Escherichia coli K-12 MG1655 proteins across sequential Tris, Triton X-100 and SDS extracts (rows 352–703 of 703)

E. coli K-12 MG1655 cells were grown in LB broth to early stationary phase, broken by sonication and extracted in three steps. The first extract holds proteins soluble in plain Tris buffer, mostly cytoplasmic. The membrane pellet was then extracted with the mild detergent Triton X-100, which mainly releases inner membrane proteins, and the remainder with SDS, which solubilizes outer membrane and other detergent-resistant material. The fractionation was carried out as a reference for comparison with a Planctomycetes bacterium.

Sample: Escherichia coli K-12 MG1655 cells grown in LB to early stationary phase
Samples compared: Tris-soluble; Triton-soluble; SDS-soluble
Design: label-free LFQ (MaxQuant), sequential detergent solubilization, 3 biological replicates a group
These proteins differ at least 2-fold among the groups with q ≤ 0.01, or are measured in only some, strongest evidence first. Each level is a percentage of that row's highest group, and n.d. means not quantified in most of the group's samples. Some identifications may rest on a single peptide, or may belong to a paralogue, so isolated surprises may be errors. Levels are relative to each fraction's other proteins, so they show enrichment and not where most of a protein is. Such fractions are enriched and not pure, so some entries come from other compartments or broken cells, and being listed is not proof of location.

Gene	Tris-soluble	Triton-soluble	SDS-soluble
rplF	100	34	36
parE	68	31	100
glpX	100	31	n.d.
rseP	n.d.	100	30
rpsC	26	26	100
glpT	n.d.	100	21
ydgH	36	100	89
ycjF	n.d.	100	33
potA	n.d.	100	33
rpsP	100	34	44
grxD	100	33	n.d.
skp	35	100	82
zntA	n.d.	100	34
speA	100	n.d.	35
rpsO	100	23	62
rplT	36	n.d.	100
arcB	n.d.	100	27
yjdC	100	35	n.d.
gatD	100	34	66
glmU	100	36	n.d.
ynfG	n.d.	100	35
rplV	87	100	40
cpoB	35	100	n.d.
sthA	100	23	27
qmcA	n.d.	27	100
cadA	84	100	30
aceE	100	74	34
glmM	100	33	45
lolC	n.d.	100	32
ybbO	n.d.	100	31
asmA	n.d.	100	37
sapF	n.d.	32	100
rpsE	100	33	29
mscL	n.d.	100	39
mscK	n.d.	36	100
yiaF	n.d.	100	37
yrfF	n.d.	33	100
glpK	100	39	82
tmaR	n.d.	25	100
uspF	38	100	66
wzzE	n.d.	40	100
ycaC	100	39	39
dmlA	65	38	100
malF	n.d.	100	38
ompR	100	30	60
clpX	39	69	100
lolA	100	43	n.d.
yfhM	n.d.	100	37
ylaC	n.d.	100	32
ppiA	100	35	n.d.
infB	100	56	37
rho	100	31	70
ygiB	n.d.	48	100
galF	100	91	32
cfa	39	100	82
ampE	n.d.	100	43
hscA	100	37	n.d.
pstB	n.d.	100	41
waaU	n.d.	38	100
rbbA	n.d.	100	43
rplO	100	34	60
hprS	n.d.	38	100
rpmA	42	76	100
pitA	n.d.	100	38
infC	100	38	37
hemG	n.d.	40	100
copA	n.d.	100	50
crl	100	37	47
nagC	46	55	100
ygaM	n.d.	100	41
eptC	n.d.	100	41
ynhG	100	90	42
mlaD	n.d.	100	39
nuoL	n.d.	100	38
alaS	100	46	59
cyoB	n.d.	44	100
crp	100	72	42
lolB	n.d.	100	44
emrA	n.d.	46	100
putA	45	100	46
mraY	n.d.	100	42
dppA	100	45	n.d.
cmk	100	37	n.d.
wzzB	n.d.	41	100
pykF	100	43	n.d.
mdoG	100	97	39
tufA/tufB	100	62	45
accC	100	40	86
clpA	48	68	100
gyrB	56	49	100
dgcQ	n.d.	100	46
rpsU	100	39	81
ybhG	n.d.	100	45
yccS	n.d.	100	45
darP	100	41	n.d.
narK	n.d.	100	46
actP	n.d.	100	37
plsB	n.d.	34	100
yidC	n.d.	100	40
hybA	n.d.	100	42
mlaF	n.d.	100	45
lptE	n.d.	48	100
rbsA	46	100	n.d.
sdaC	n.d.	49	100
rpmG	100	40	n.d.
oppA	100	45	n.d.
yedD	n.d.	100	52
ompX	n.d.	48	100
ygiM	n.d.	100	47
tamA	n.d.	46	100
cirA	n.d.	47	100
glnA	100	51	n.d.
kgtP	n.d.	49	100
hflC	n.d.	47	100
envC	n.d.	54	100
hemY	n.d.	42	100
wbbJ	n.d.	100	52
lptD	n.d.	39	100
msbA	n.d.	51	100
tdcC	n.d.	100	56
tsx	n.d.	51	100
ygiW	59	100	n.d.
cydC	n.d.	100	57
cydD	n.d.	100	54
yqjE	n.d.	46	100
ftnA	38	100	n.d.
yccF	n.d.	100	56
lpxT	n.d.	100	55
fadE	n.d.	52	100
sppA	n.d.	100	55
ftsE	n.d.	53	100
rcsC	n.d.	62	100
rcsD	n.d.	59	100
exbB	n.d.	58	100
D8B36_06430	47	n.d.	100
narX	n.d.	55	100
acrB	n.d.	57	100
mreC	n.d.	100	62
bamB	n.d.	100	61
dctA	n.d.	100	64
gntT	n.d.	100	60
glpQ	100	62	n.d.
crr	100	63	n.d.
btsT	n.d.	65	100
lptF	n.d.	100	64
ssb	n.d.	64	100
tamB	n.d.	65	100
lpxL	n.d.	100	62
lolD	n.d.	100	63
fruA	n.d.	100	67
lnt	n.d.	63	100
yfdH	n.d.	100	62
cstA	n.d.	67	100
rcsF	n.d.	64	100
putP	n.d.	100	66
corA	n.d.	60	100
dtpA	n.d.	69	100
yadG	n.d.	69	100
degS	n.d.	100	69
mipA	n.d.	100	65
exbD	n.d.	64	100
pqiB	n.d.	70	100
yjiN	n.d.	66	100
aas	n.d.	100	70
ybjP	n.d.	67	100
bamD	n.d.	100	67
dppF	n.d.	100	73
fkpA	100	71	n.d.
tolR	n.d.	67	100
nlpI	n.d.	60	100
yeaY	n.d.	76	100
cyoA	n.d.	100	74
pgpC	n.d.	100	77
pntA	n.d.	60	100
zapG	n.d.	71	100
nuoA	n.d.	73	100
kup	n.d.	76	100
mdtF	n.d.	100	79
cpxA	n.d.	73	100
evgS	n.d.	75	100
ompW	n.d.	73	100
napA	84	100	n.d.
bamC	n.d.	100	80
cycA	n.d.	75	100
mdoH	n.d.	100	82
ybjQ	n.d.	85	100
secY	n.d.	100	78
plsC	n.d.	74	100
tolQ	n.d.	74	100
nuoH	n.d.	77	100
nhaB	n.d.	100	85
cydB	n.d.	100	86
pntB	n.d.	84	100
rplW	n.d.	78	100
lptG	n.d.	100	88
dedD	n.d.	100	84
lamB	n.d.	88	100
clsA	n.d.	100	88
glpF	n.d.	87	100
lrp	100	n.d.	87
rplQ	100	n.d.	85
ftsX	n.d.	86	100
agp	88	100	n.d.
secG	n.d.	89	100
lapA	n.d.	94	100
wbbK	n.d.	90	100
secF	n.d.	100	96
srlE	n.d.	97	100
mscM	n.d.	100	97
dcuB	n.d.	98	100
mdoB	n.d.	100	n.d.
osmC	100	n.d.	n.d.
gnsB	100	n.d.	n.d.
acuI	100	n.d.	n.d.
fabF	100	n.d.	n.d.
yfeX	100	n.d.	n.d.
pepD	100	n.d.	n.d.
lpxM	n.d.	100	n.d.
topA	100	n.d.	n.d.
dkgA	100	n.d.	n.d.
rraA	100	n.d.	n.d.
galM	100	n.d.	n.d.
pepB	100	n.d.	n.d.
gmhA	100	n.d.	n.d.
mltB	n.d.	n.d.	100
rfbA	100	n.d.	n.d.
apt	100	n.d.	n.d.
garR	100	n.d.	n.d.
hinT	100	n.d.	n.d.
yjeI	n.d.	100	n.d.
ybhC	n.d.	100	n.d.
argS	100	n.d.	n.d.
nrdA	100	n.d.	n.d.
kbl	100	n.d.	n.d.
hisS	100	n.d.	n.d.
pepQ	100	n.d.	n.d.
gpmI	100	n.d.	n.d.
yahO	100	n.d.	n.d.
nadE	100	n.d.	n.d.
fumA	100	n.d.	n.d.
gltX	100	n.d.	n.d.
ygeR	n.d.	n.d.	100
nagB	100	n.d.	n.d.
ygdI	n.d.	100	n.d.
yajO	100	n.d.	n.d.
rnb	100	n.d.	n.d.
mdlB	n.d.	100	n.d.
pfkB	100	n.d.	n.d.
fumB	100	n.d.	n.d.
ribC	100	n.d.	n.d.
sodC	100	n.d.	n.d.
yjdM	100	n.d.	n.d.
ribB	100	n.d.	n.d.
nfsA	100	n.d.	n.d.
yeeN	100	n.d.	n.d.
yfbS	n.d.	100	n.d.
dapA	100	n.d.	n.d.
rpoE	n.d.	100	n.d.
flk	n.d.	100	n.d.
pspB	n.d.	100	n.d.
ygaP	n.d.	100	n.d.
pepP	100	n.d.	n.d.
frmA	100	n.d.	n.d.
cysS	100	n.d.	n.d.
lolE	n.d.	100	n.d.
ddlA	100	n.d.	n.d.
rfbB	100	n.d.	n.d.
yeaD	100	n.d.	n.d.
yedI	n.d.	100	n.d.
fur	100	n.d.	n.d.
yicC	100	n.d.	n.d.
fabH	100	n.d.	n.d.
rpoZ	100	n.d.	n.d.
trxB	100	n.d.	n.d.
ytfB	n.d.	100	n.d.
iscU	100	n.d.	n.d.
gor	100	n.d.	n.d.
menB	100	n.d.	n.d.
asd	100	n.d.	n.d.
hdhA	100	n.d.	n.d.
pyrD	n.d.	100	n.d.
nfsB	100	n.d.	n.d.
yejF	n.d.	100	n.d.
sspA	100	n.d.	n.d.
yceB	n.d.	100	n.d.
galU	100	n.d.	n.d.
rpoS	n.d.	100	n.d.
fbaB	n.d.	100	n.d.
rpsN	n.d.	n.d.	100
narI	n.d.	100	n.d.
sodB	100	n.d.	n.d.
pldA	n.d.	100	n.d.
gcvP	100	n.d.	n.d.
manY	n.d.	100	n.d.
narL	100	n.d.	n.d.
yggT	n.d.	100	n.d.
tyrS	100	n.d.	n.d.
ygfZ	100	n.d.	n.d.
zwf	100	n.d.	n.d.
yegH	n.d.	100	n.d.
iscS	100	n.d.	n.d.
seqA	n.d.	n.d.	100
treC	100	n.d.	n.d.
pepN	100	n.d.	n.d.
rplY	100	n.d.	n.d.
tatB	n.d.	100	n.d.
gcvT	100	n.d.	n.d.
ppiB	100	n.d.	n.d.
ibpA	n.d.	n.d.	100
fklB	100	n.d.	n.d.
dapD	100	n.d.	n.d.
ahpF	100	n.d.	n.d.
ccp	n.d.	100	n.d.
yebC	100	n.d.	n.d.
srlD	100	n.d.	n.d.
glnH	100	n.d.	n.d.
slyB	n.d.	n.d.	100
yaiW	n.d.	n.d.	100
yfbU	100	n.d.	n.d.
grxC	100	n.d.	n.d.
bcp	100	n.d.	n.d.
acs	100	n.d.	n.d.
prlC	100	n.d.	n.d.
yiaD	n.d.	n.d.	100
grxB	100	n.d.	n.d.
manA	100	n.d.	n.d.
hupB	100	n.d.	n.d.
accB	100	n.d.	n.d.
cdh	n.d.	100	n.d.
ydiJ	n.d.	100	n.d.
hchA	100	n.d.	n.d.
yahK	100	n.d.	n.d.
aspC	100	n.d.	n.d.
tktB	100	n.d.	n.d.
glmS	100	n.d.	n.d.
deoB	100	n.d.	n.d.
talA	100	n.d.	n.d.
yjbJ	100	n.d.	n.d.
lpp	n.d.	n.d.	100
fabZ	n.d.	n.d.	100
cspA	100	n.d.	n.d.
ynfB	n.d.	n.d.	100
lepB	n.d.	100	n.d.
gntR	100	n.d.	n.d.
pfkA	100	n.d.	n.d.
gadB	100	n.d.	n.d.
groES	100	n.d.	n.d.
yicH	n.d.	100	n.d.
fdnH	n.d.	100	n.d.
acpP	100	n.d.	n.d.
frr	100	n.d.	n.d.
yibT	n.d.	100	n.d.